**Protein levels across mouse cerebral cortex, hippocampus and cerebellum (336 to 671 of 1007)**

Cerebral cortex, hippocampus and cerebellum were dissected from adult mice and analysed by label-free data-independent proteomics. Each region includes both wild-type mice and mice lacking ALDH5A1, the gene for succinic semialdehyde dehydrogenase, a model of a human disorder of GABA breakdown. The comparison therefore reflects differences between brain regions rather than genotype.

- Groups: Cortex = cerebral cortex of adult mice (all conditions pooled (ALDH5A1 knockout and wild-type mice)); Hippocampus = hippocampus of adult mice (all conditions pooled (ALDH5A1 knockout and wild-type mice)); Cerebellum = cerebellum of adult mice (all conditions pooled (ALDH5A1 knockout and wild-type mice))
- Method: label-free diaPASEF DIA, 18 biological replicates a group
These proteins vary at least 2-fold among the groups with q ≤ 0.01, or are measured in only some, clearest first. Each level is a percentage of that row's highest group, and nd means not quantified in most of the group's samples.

symbol	protein_id	protein_name	Cortex	Hippocampus	Cerebellum
Tbc1d4	Q8BYJ6	TBC1 domain family member 4	31	41	100
Hebp1	A0A140T8J4	Heme-binding protein 1	58	100	35
Ptma	P26350	Prothymosin alpha	36	55	100
Adgrb2	Q8CGM1	Adhesion G protein-coupled receptor B2	67	100	30
Btbd17	Q9DB72	BTB/POZ domain-containing protein 17	43	40	100
Morn4	Q6PGF2	MORN repeat-containing protein 4	100	64	37
Baiap2	Q8BKX1	BAR/IMD domain-containing adapter protein 2	100	92	46
Synpr	Q8BGN8	Synaptoporin	38	82	100
Llgl1	A0A0R4J0S4	Lethal(2) giant larvae protein homolog 1	46	58	100
Irf2bp1	Q8R3Y8	Interferon regulatory factor 2-binding protein 1	42	50	100
Grin2a	P35436	Glutamate receptor ionotropic, NMDA 2A	71	100	24
Snrpa	Q62189	U1 small nuclear ribonucleoprotein A	44	51	100
Diras2	Q5PR73	GTP-binding protein Di-Ras2	100	83	47
Rad21	Q61550	Double-strand-break repair protein rad21 homolog	37	43	100
Trim9	E9QLH4	Tripartite motif-containing 9	100	82	46
Lgi3	Q8K406	Leucine-rich repeat LGI family member 3	39	38	100
Ptpn2	Q06180	Tyrosine-protein phosphatase non-receptor type 2	63	43	100
Stk32c	Q8QZV4	Serine/threonine-protein kinase 32C	100	64	25
Rmdn3	Q3UJU9	Regulator of microtubule dynamics protein 3	44	45	100
Brk1	Q91VR8	Protein BRICK1	84	100	47
Sipa1l1	Q8C0T5	Signal-induced proliferation-associated 1-like protein 1	85	100	37
Dpp10	Q6NXK7	Inactive dipeptidyl peptidase 10	100	47	67
Akap7	Q7TN79	A-kinase anchor protein 7 isoform gamma	100	41	46
Git2	E9PVA6	GIT ArfGAP 2	48	47	100
Alcam	E9Q3Q6	CD166 antigen	100	89	45
Camk2b	Q5SVJ0	calcium/calmodulin-dependent protein kinase	92	100	47
Nova1	Q9JKN6	RNA-binding protein Nova-1	59	45	100
Mprip	P97434	Myosin phosphatase Rho-interacting protein	56	48	100
Cryl1	Q99KP3	Lambda-crystallin homolog	100	95	48
Syngr3	Q8R191	Synaptogyrin-3	100	80	41
Eps15	P42567	Epidermal growth factor receptor substrate 15	45	52	100
Mal2	Q8BI08	Protein MAL2	100	90	18
Poldip3	Q8BG81	Polymerase delta-interacting protein 3	45	44	100
Nrp2	O35375	Neuropilin-2	30	100	23
Ddt	O35215	D-dopachrome decarboxylase	43	47	100
Aplp1	Q03157	Amyloid beta precursor like protein 1	100	98	38
Kndc1	Q0KK55	Kinase non-catalytic C-lobe domain-containing protein 1	43	60	100
Sarnp	Q9D1J3	SAP domain-containing ribonucleoprotein	47	52	100
Cacna1a	P97445	Voltage-dependent P/Q-type calcium channel subunit alpha-1A	45	49	100
Mast3	Q3U214	Microtubule-associated serine/threonine-protein kinase 3	13	15	100
Selenom	Q8VHC3	Selenoprotein M	38	55	100
Cadm3	Q99N28	Cell adhesion molecule 3	46	44	100
Pds5a	Q6A026	Sister chromatid cohesion protein PDS5 homolog A	39	45	100
Clu	Q06890	Clusterin	88	100	34
Acin1	Q9JIX8	Apoptotic chromatin condensation inducer in the nucleus	46	52	100
Irgq	Q8VIM9	Immunity-related GTPase family Q protein	100	88	45
Brinp3	Q499E0	BMP/retinoic acid-inducible neural-specific protein 3	100	82	25
Ccsap	Q8QZT2	Centriole, cilia and spindle-associated protein	100	97	45
Ckb	Q04447	Creatine kinase B-type	46	48	100
Lmnb2	P21619	Lamin-B2	49	49	100
Ntrk2	P15209	BDNF/NT-3 growth factors receptor	100	68	38
Exoc6	Q3U9D6	Exocyst complex component	100	98	43
Map7d1	A2AJI0	MAP7 domain-containing protein 1	39	61	100
Grm7	Q68ED2	Metabotropic glutamate receptor 7	100	93	38
Lgi1	Q9JIA1	Leucine-rich glioma-inactivated protein 1	90	100	49
Gabrb3	P63080	Gamma-aminobutyric acid receptor subunit beta-3	100	95	40
Pmm1	O35621	Phosphomannomutase 1	97	100	49
Hspa12a	Q8K0U4	Heat shock 70 kDa protein 12A	77	100	49
Rbm39	Q8VH51	RNA-binding protein 39	49	51	100
Slc25a22	Q9D6M3	Mitochondrial glutamate carrier 1	88	100	48
Camk1	Q91YS8	Calcium/calmodulin-dependent protein kinase type 1	100	49	48
Ddx21	Q9JIK5	Nucleolar RNA helicase 2	45	65	100
Cdc42ep4	Q9JM96	Cdc42 effector protein 4	44	47	100
Akt3	Q9WUA6	RAC-gamma serine/threonine-protein kinase	87	100	49
Mcam	Q8R2Y2	Cell surface glycoprotein MUC18	36	44	100
Nqo1	Q64669	NAD(P)H dehydrogenase [quinone] 1	32	38	100
Syn2	Q64332	Synapsin-2	69	100	48
Mark2	Q05512	Serine/threonine-protein kinase MARK2	100	84	50
Mtss2	Q6P9S0	Protein MTSS 2	36	49	100
Abi2	P62484	Abl interactor 2	100	96	50
Erc2	Q6PH08	ERC protein 2	97	100	50
Dgkz	A2AHJ7	Diacylglycerol kinase	49	70	100
Smyd5	Q3TYX3	Protein-lysine N-trimethyltransferase SMYD5	100	97	40
Slc7a14	Q8BXR1	Solute carrier family 7 member 14	52	100	37
Elavl3	Q60900	ELAV-like protein 3	54	49	100
Ntng2	Q8R4F1	Netrin-G2	100	100	33
Nsg1	Q62092	Neuronal vesicle trafficking-associated protein 1	38	47	100
Ppp2r5a	Q6PD03	Serine/threonine-protein phosphatase 2A 56 kDa regulatory subunit alpha isoform	100	84	50
Plekha5	E9Q6H8	Pleckstrin homology domain containing, family A member 5	100	74	41
Map2	P20357	Microtubule-associated protein 2	99	100	45
Fabp7	P51880	Fatty acid-binding protein, brain	41	52	100
Cdh11	P55288	Cadherin-11	90	100	34
Safb2	Q80YR5	Scaffold attachment factor B2	48	53	100
Rps6ka2	Q9WUT3	Ribosomal protein S6 kinase alpha-2	22	22	100
Ckm	P07310	Creatine kinase M-type	45	44	100
Rem2	Q8VEL9	GTP-binding protein REM 2	40	100	36
Lmtk2	Q3TYD6	Serine/threonine-protein kinase LMTK2	100	62	50
Nhsl2	B1AXH1	NHS-like protein 2	44	67	100
Lyar	Q08288	Cell growth-regulating nucleolar protein	25	38	100
Sorl1	O88307	Sortilin-related receptor	47	57	100
Pbrm1	Q8BSQ9	Protein polybromo-1	47	44	100
Foxo3	Q9WVH4	Forkhead box protein O3	18	27	100
Ptk2b	Q9QVP9	Protein-tyrosine kinase 2-beta	41	100	16
Gstt1	Q64471	Glutathione S-transferase theta-1	48	36	100
Tanc1	Q0VGY8	Protein TANC1	36	100	94
Nt5c1a	A3KFX0	Cytosolic 5'-nucleotidase 1A	46	51	100
Atp6v1g2	Q9WTT4	V-type proton ATPase subunit G 2	100	87	48
Ttyh2	Q3TH73	Protein tweety homolog 2	30	38	100
Dpysl3	E9PWE8	Dihydropyrimidinase-like 3	100	100	48
Mef2c	Q8CFN5	Myocyte-specific enhancer factor 2C	100	35	49
Adcy2	Q80TL1	Adenylate cyclase type 2	100	88	38
Rcc2	Q8BK67	Protein RCC2	48	64	100
Gpsm1	Q6IR34	G-protein-signaling modulator 1	62	47	100
Cdh6	P97326	Cadherin-6	100	34	35
Ca4	Q64444	Carbonic anhydrase 4	40	42	100
Stim1	P70302	Stromal interaction molecule 1	53	49	100
Pde1c	Q64338	Dual specificity calcium/calmodulin-dependent 3',5'-cyclic nucleotide phosphodiesterase 1C	18	nd	100
Optn	Q8K3K8	Optineurin	23	nd	100
Homer2	Q9QWW1	Homer protein homolog 2	96	100	40
Ina	P46660	Alpha-internexin	45	67	100
Samd14	Q8K070	Sterile alpha motif domain-containing protein 14	38	43	100
Ahctf1	Q8CJF7	Protein ELYS	32	48	100
F8VQD7	F8VQD7		89	100	43
Snph	Q80U23	Syntaphilin	86	100	49
Fkbp4	P30416	Peptidyl-prolyl cis-trans isomerase FKBP4	52	49	100
Hexb	P20060	Beta-hexosaminidase subunit beta	100	87	40
Septin6	Q9R1T4	Septin-6	100	76	50
Cadm1	E0CY16	Cell adhesion molecule 1	100	81	43
Cox7a1	P56392	Cytochrome c oxidase subunit 7A1, mitochondrial	22	nd	100
Baz1b	Q9Z277	Tyrosine-protein kinase BAZ1B	36	36	100
Pgam5	Q8BX10	Serine/threonine-protein phosphatase PGAM5, mitochondrial	100	88	48
Nucb2	P81117	Nucleobindin-2	100	93	50
Cux1	P53564	Homeobox protein cut-like 1	64	31	100
Trpm3	J9SQF3	Transient receptor potential cation channel subfamily M member 3	42	44	100
Gas7	Q60780	Growth arrest-specific protein 7	100	61	49
Slc14a1	Q8VHL0	Urea transporter 1	46	68	100
Ptbp1	P17225	Polypyrimidine tract-binding protein 1	49	67	100
Shc3	Q61120	SHC-transforming protein 3	100	80	34
Cdc42ep1	A0A0R4J0S1	CDC42 effector protein 1	21	44	100
Shf	A2AQ87	Src homology 2 domain containing F	43	35	100
Ncam2	O35136	Neural cell adhesion molecule 2	100	67	48
Msi2	Q920Q6	RNA-binding protein Musashi homolog 2	51	48	100
Kcnq2	Q9Z351	Potassium voltage-gated channel subfamily KQT member 2	68	100	38
Rcan1	Q9JHG6	Calcipressin-1	100	97	50
Kcnj3	P63250	G protein-activated inward rectifier potassium channel 1	100	95	47
Slc17a7	Q3TXX4	Vesicular glutamate transporter 1	88	100	49
Nucks1	Q80XU3	Nuclear ubiquitous casein and cyclin-dependent kinase substrate 1	28	53	100
Hsph1	Q61699	Heat shock protein 105 kDa	100	94	49
Fto	Q8BGW1	Alpha-ketoglutarate-dependent dioxygenase FTO	57	50	100
Gucy1a1	Q9ERL9	Guanylate cyclase soluble subunit alpha-1	100	49	72
Rhof	Q8BYP3	Rho-related GTP-binding protein RhoF	100	78	37
Amn1	B8JKV0	Protein AMN1 homolog	29	51	100
Pcbp4	P57724	Poly(rC)-binding protein 4	49	47	100
Robo1	O89026	Roundabout homolog 1	44	100	39
Pla2g15	Q8VEB4	Lysosomal phospholipase A and acyltransferase	100	70	30
Plekhf1	Q3TB82	Pleckstrin homology domain-containing family F member 1	22	36	100
Rilpl1	Q9JJC6	RILP-like protein 1	100	91	43
Stim2	P83093	Stromal interaction molecule 2	41	100	56
Tbc1d14	Q8CGA2	TBC1 domain family member 14	14	14	100
Plppr3	Q7TPB0	Phospholipid phosphatase-related protein type 3	100	73	45
Nell2	Q61220	Protein kinase C-binding protein NELL2	97	100	37
Stk17b	Q8BG48	Serine/threonine-protein kinase 17B	25	nd	100
Pnn	O35691	Pinin	42	58	100
Cacng2	O88602	Voltage-dependent calcium channel gamma-2 subunit	56	48	100
Kctd4	Q9D7X1	BTB/POZ domain-containing protein KCTD4	35	100	18
Iqgap2	Q3UQ44	Ras GTPase-activating-like protein IQGAP2	28	100	20
Atp2b2	Q9R0K7	Plasma membrane calcium-transporting ATPase 2	71	50	100
Grk3	Q3UYH7	G protein-coupled receptor kinase 3	100	74	36
Agt	Q3UTR7	Angiotensinogen	36	56	100
Pcdh7	E9Q2S0	Protocadherin 7	100	66	47
Rida	P52760	2-iminobutanoate/2-iminopropanoate deaminase	39	54	100
Khdrbs1	Q60749	KH domain-containing, RNA-binding, signal transduction-associated protein 1	50	52	100
Kcnab2	P62482	Voltage-gated potassium channel subunit beta-2	69	100	45
Tspan7	Q62283	Tetraspanin-7	100	98	47
Xab2	Q9DCD2	Pre-mRNA-splicing factor SYF1	41	42	100
Plekho2	Q8K124	Pleckstrin homology domain-containing family O member 2	30	44	100
Adcy3	Q8VHH7	Adenylate cyclase type 3	96	100	47
Plxdc1	Q91ZV7	Plexin domain-containing protein 1	22	nd	100
Ubxn2b	Q0KL01	UBX domain-containing protein 2B	100	85	42
Tlcd1	Q99JT6	TLC domain-containing protein 1	51	42	100
Ahi1	E9QP54	Jouberin	35	62	100
Nrf1	Q9WU00	Nuclear respiratory factor 1	26	26	100
Prpf38b	Q80SY5	Pre-mRNA-splicing factor 38B	37	39	100
Ntrk3	Q6VNS1	NT-3 growth factor receptor	88	100	49
Lpgat1	E9QL80	Lysophosphatidylglycerol acyltransferase 1	71	48	100
Rprd1b	Q9CSU0	Regulation of nuclear pre-mRNA domain-containing protein 1B	51	46	100
Aqr	Q8CFQ3	RNA helicase aquarius	47	48	100
Fnbp1l	E9PUI5	Formin-binding protein 1-like	100	54	44
Tppp3	Q9CRB6	Tubulin polymerization-promoting protein family member 3	55	48	100
Itpka	Q8R071	Inositol-trisphosphate 3-kinase A	84	100	49
Rnaseh2a	Q9CWY8	Ribonuclease H2 subunit A	38	39	100
Cplx3	Q8R1B5	Complexin-3	100	33	nd
Syndig1	A2ANU3	Synapse differentiation-inducing gene protein 1	45	29	100
Gtf3c4	Q8BMQ2	General transcription factor 3C polypeptide 4	43	42	100
Flywch1	Q8CI03	FLYWCH-type zinc finger-containing protein 1	36	33	100
Orai2	Q8BH10	Protein orai-2	37	100	61
Cplx2	P84086	Complexin-2	70	100	48
Icam5	Q60625	Intercellular adhesion molecule 5	55	100	18
Cggbp1	Q8BHG9	CGG triplet repeat-binding protein 1	26	nd	100
Slc1a3	P56564	Excitatory amino acid transporter 1	45	59	100
Gap43	P06837	Neuromodulin	100	75	49
Prkg1	P0C605	cGMP-dependent protein kinase 1	22	nd	100
Tle3	Q08122	Transducin-like enhancer protein 3	53	44	100
Aspa	Q8R3P0	Aspartoacylase	23	36	100
Mog	Q61885	Myelin-oligodendrocyte glycoprotein	20	33	100
Cpne7	Q0VE82	Copine-7	37	100	nd
Dhx40	Q6PE54	Probable ATP-dependent RNA helicase DHX40	22	48	100
Crtac1	Q8R555	Cartilage acidic protein 1	86	100	36
Gpc6	Q9R087	Glypican-6	75	43	100
Atrx	Q61687	Transcriptional regulator ATRX	50	63	100
Kcnt1	Q6ZPR4	Potassium channel subfamily T member 1	66	38	100
Zbtb20	Q8K0L9	Zinc finger and BTB domain-containing protein 20	34	100	79
Znf787	Q8BIF9	Zinc finger protein 787	26	31	100
Nfic	P70255	Nuclear factor 1 C-type	24	nd	100
Nefl	P08551	Neurofilament light polypeptide	47	68	100
Cdk5r2	O35926	Cyclin-dependent kinase 5 activator 2	100	53	32
Senp7	Q8BUH8	Sentrin-specific protease 7	45	44	100
C1qtnf4	Q8R066	Complement C1q tumor necrosis factor-related protein 4	100	69	49
Sdc3	Q64519	Syndecan-3	100	67	45
Pde1a	Q61481	Dual specificity calcium/calmodulin-dependent 3',5'-cyclic nucleotide phosphodiesterase 1A	100	99	46
Ebp	P70245	3-beta-hydroxysteroid-Delta(8),Delta(7)-isomerase	45	53	100
Itm2c	Q91VK4	Integral membrane protein 2C	99	100	50
Smarca1	Q6PGB8	SWI/SNF-related matrix-associated actin-dependent regulator of chromatin subfamily A member 1	37	44	100
Itih3	Q61704	Inter-alpha-trypsin inhibitor heavy chain H3	37	53	100
Cmtm5	Q9D6G9	CKLF-like MARVEL transmembrane domain-containing protein 5	27	42	100
Anxa11	P97384	Annexin A11	47	100	50
Entpd2	O55026	Ectonucleoside triphosphate diphosphohydrolase 2	81	100	39
Kcnip2	Q9JJ69	A-type potassium channel modulatory protein KCNIP2	42	100	nd
Gng10	Q9CXP8	Guanine nucleotide-binding protein G(I)/G(S)/G(O) subunit gamma-10	100	76	45
Crabp1	P62965	Cellular retinoic acid-binding protein 1	34	76	100
Actl6a	Q9Z2N8	Actin-like protein 6A	43	38	100
Nrn1	Q8CFV4	Neuritin	100	94	40
Dhrs11	Q3U0B3	Dehydrogenase/reductase SDR family member 11	37	37	100
Cpd	O89001	Carboxypeptidase D	100	74	46
Trir	Q9D735	Telomerase RNA component interacting RNase	36	39	100
Dido1	Q8C9B9	Death-inducer obliterator 1	43	54	100
Fgf1	P61148	Fibroblast growth factor 1	49	59	100
Ptgds	O09114	Prostaglandin-H2 D-isomerase	100	49	36
Sorcs3	Q8VI51	VPS10 domain-containing receptor SorCS3	79	100	36
Btbd8	D3YUB6	BTB/POZ domain-containing protein 8	100	69	47
Slc17a6	Q8BLE7	Vesicular glutamate transporter 2	86	42	100
Chtop	Q9CY57	Chromatin target of PRMT1 protein	44	57	100
Kcnj10	Q9JM63	ATP-sensitive inward rectifier potassium channel 10	42	56	100
Arap1	Q4LDD4	Arf-GAP with Rho-GAP domain, ANK repeat and PH domain-containing protein 1	28	30	100
Epb41l5	Q8BGS1	Band 4.1-like protein 5	13	100	78
Tmeff1	Q6PFE7	Tomoregulin-1	100	89	26
Eml1	Q05BC3	Echinoderm microtubule-associated protein-like 1	55	50	100
Scn3b	Q8BHK2	Sodium channel regulatory subunit beta-3	100	86	38
Pam	P97467	Peptidyl-glycine alpha-amidating monooxygenase	100	98	45
Esyt1	Q3U7R1	Extended synaptotagmin-1	71	49	100
Hsd11b1	P50172	11-beta-hydroxysteroid dehydrogenase 1	42	56	100
Shisa4	Q8CA71	Protein shisa-4	100	69	37
E9PYB0	E9PYB0		50	36	100
Pdlim3	O70209	PDZ and LIM domain protein 3	35	39	100
Abl2	Q4JIM5	Tyrosine-protein kinase ABL2	79	100	50
Itpr2	Q9Z329	Inositol 1,4,5-trisphosphate-gated calcium channel ITPR2	36	55	100
Mapk8	Q91Y86	Mitogen-activated protein kinase 8	100	79	34
Cisd2	Q9CQB5	CDGSH iron-sulfur domain-containing protein 2	43	51	100
Cpt1c	Q8BGD5	Palmitoyl thioesterase CPT1C	90	100	49
Vgf	Q0VGU4	Neurosecretory protein VGF	84	100	47
Toe1	Q9D2E2	Target of EGR1 protein 1	23	70	100
Peak1	Q69Z38	Inactive tyrosine-protein kinase PEAK1	62	100	38
Cit	P49025	Citron Rho-interacting kinase	100	49	52
Apoh	Q01339	Beta-2-glycoprotein 1	23	62	100
Natd1	Q9DBW3	Protein NATD1	37	48	100
Ntm	Q99PJ0	Neurotrimin	100	48	88
Rims4	P60191	Regulating synaptic membrane exocytosis protein 4	60	37	100
Syf2	Q9D198	Pre-mRNA-splicing factor SYF2	34	61	100
Polr2j	O08740	DNA-directed RNA polymerase II subunit RPB11	64	49	100
Rprd2	Q6NXI6	Regulation of nuclear pre-mRNA domain-containing protein 2	50	47	100
Necab1	Q8BG18	N-terminal EF-hand calcium-binding protein 1	100	57	24
Npy	P57774	Pro-neuropeptide Y	100	79	19
Champ1	Q8K327	Chromosome alignment-maintaining phosphoprotein 1	47	56	100
Cdkl5	A0A0G2JGW6	Cyclin-dependent kinase-like 5	100	74	27
Adarb1	Q91ZS8	Double-stranded RNA-specific editase 1	57	45	100
Dnmt1	P13864	DNA (cytosine-5)-methyltransferase 1	54	49	100
Smarcd2	Q99JR8	SWI/SNF-related matrix-associated actin-dependent regulator of chromatin subfamily D member 2	34	60	100
Klf13	Q9JJZ6	Krueppel-like factor 13	34	50	100
Gfra2	O08842	GDNF family receptor alpha-2	100	47	50
Atp12a	Q9Z1W8	Potassium-transporting ATPase alpha chain 2	10	98	100
Bmpr2	O35607	Bone morphogenetic protein receptor type-2	100	67	48
Fam136a	Q9CR98	Protein FAM136A	100	80	34
Mt3	P28184	Metallothionein-3	72	100	43
Carhsp1	Q9CR86	Calcium-regulated heat stable protein 1	47	76	100
Stox2	Q499E5	Storkhead-box protein 2	21	21	100
Atf7ip	Q7TT18	Activating transcription factor 7-interacting protein 1	27	57	100
Phf20l1	Q8CCJ9	PHD finger protein 20-like protein 1	26	nd	100
Dbi	D3Z563	Acyl-CoA-binding protein	44	62	100
Hebp2	Q9WU63	Heme-binding protein 2	12	nd	100
Gmeb2	P58929	Glucocorticoid modulatory element-binding protein 2	25	nd	100
Slc38a1	Q8K2P7	Sodium-coupled neutral amino acid symporter 1	37	100	80
Map3k5	O35099	Mitogen-activated protein kinase kinase kinase 5	100	48	59
Jup	Q02257	Junction plakoglobin	61	44	100
Phactr2	F7D4H5	Phosphatase and actin regulator	33	41	100
Shtn1	Q8K2Q9	Shootin-1	100	94	43
Tmem266	Q8BZB3	Transmembrane protein 266	36	53	100
St6galnac5	Q9QYJ1	Alpha-N-acetylgalactosaminide alpha-2,6-sialyltransferase 5	38	100	nd
Terf2	O35144	Telomeric repeat-binding factor 2	42	44	100
Npc2	Q9Z0J0	NPC intracellular cholesterol transporter 2	15	82	100
Tmem163	Q8C996	Transmembrane protein 163	62	43	100
Pcdh19	Q80TF3	Protocadherin-19	82	100	42
Nxn	P97346	Nucleoredoxin	43	40	100
Adgrb1	Q3UHD1	Adhesion G protein-coupled receptor B1	100	93	46
Il1rapl1	B1ASU0	Interleukin-1 receptor accessory protein-like 1	100	65	36
Stag1	Q9D3E6	Cohesin subunit SA-1	14	81	100
Hap1	O35668	Huntingtin-associated protein 1	41	63	100
Dpf3	P58269	Zinc finger protein DPF3	nd	27	100
Cmbl	Q8R1G2	Carboxymethylenebutenolidase homolog	100	87	46
Garem1	Q3UFT3	GRB2-associated and regulator of MAPK protein	67	100	41
Aldh3b1	Q80VQ0	Aldehyde dehydrogenase family 3 member B1	34	52	100
Enpp6	Q8BGN3	Glycerophosphocholine cholinephosphodiesterase ENPP6	38	72	100
Q80X32	Q80X32	UPF0461 protein C5orf24 homolog	50	39	100
Cnp	P16330	2',3'-cyclic-nucleotide 3'-phosphodiesterase	33	52	100
Znf800	Q0VEE6	Zinc finger protein 800	34	39	100
Srsf9	Q9D0B0	Serine/arginine-rich splicing factor 9	50	64	100
Kctd8	Q50H33	BTB/POZ domain-containing protein KCTD8	32	30	100
Abcg2	Q7TMS5	Broad substrate specificity ATP-binding cassette transporter ABCG2	100	67	45
C2cd4c	Q5HZI2	C2 calcium-dependent domain-containing protein 4C	100	56	45
Rap2b	P61226	Ras-related protein Rap-2b	75	100	45
Cdk11b	P24788	Cyclin-dependent kinase 11B	47	63	100
Crybb1	Q9WVJ5	Beta-crystallin B1	100	78	30
Gabrd	P22933	Gamma-aminobutyric acid receptor subunit delta	37	nd	100
Cirbp	P60824	Cold-inducible RNA-binding protein	55	49	100
Rbm42	Q91V81	RNA-binding protein 42	41	47	100
Unc13c	Q8K0T7	Protein unc-13 homolog C	22	nd	100
Nyap1	Q6PFX7	Neuronal tyrosine-phosphorylated phosphoinositide-3-kinase adapter 1	100	93	43
Sdk2	Q6V4S5	Protein sidekick-2	100	74	39
Gng13	Q9JMF3	Guanine nucleotide-binding protein G(I)/G(S)/G(O) subunit gamma-13	79	47	100
Gfap	P03995	Glial fibrillary acidic protein	43	74	100
Ptn	P63089	Pleiotrophin	100	75	31
Rpe	Q8VEE0	Ribulose-phosphate 3-epimerase	48	62	100
Sun2	Q8BJS4	SUN domain-containing protein 2	61	45	100
Rsf1	E9PWW9	Remodeling and spacing factor 1	41	55	100
Prorsd1	Q9D820	Prolyl-tRNA synthetase associated domain-containing protein 1	28	64	100
Slc13a3	Q91Y63	Na(+)/dicarboxylate cotransporter 3	34	45	100
Aldh1a7	O35945	Aldehyde dehydrogenase, cytosolic 1	30	46	100
Celf6	Q7TN33	CUGBP Elav-like family member 6	100	93	48
Lamp5	Q9D387	Lysosome-associated membrane glycoprotein 5	100	61	45
Plp1	P60202	Myelin proteolipid protein	29	41	100
Fads6	Q80UG1	Fatty acid desaturase 6	22	nd	100
Msrb2	Q78J03	Methionine-R-sulfoxide reductase B2, mitochondrial	71	100	45
Ghitm	Q91VC9	Growth hormone-inducible transmembrane protein	37	39	100
Cda	P56389	Cytidine deaminase	28	88	100
H2-D1	P01899	H-2 class I histocompatibility antigen, D-B alpha chain	54	45	100
Arid2	E9Q7E2	AT-rich interactive domain-containing protein 2	36	59	100
Ric8b	Q80XE1	Chaperone Ric-8B	25	42	100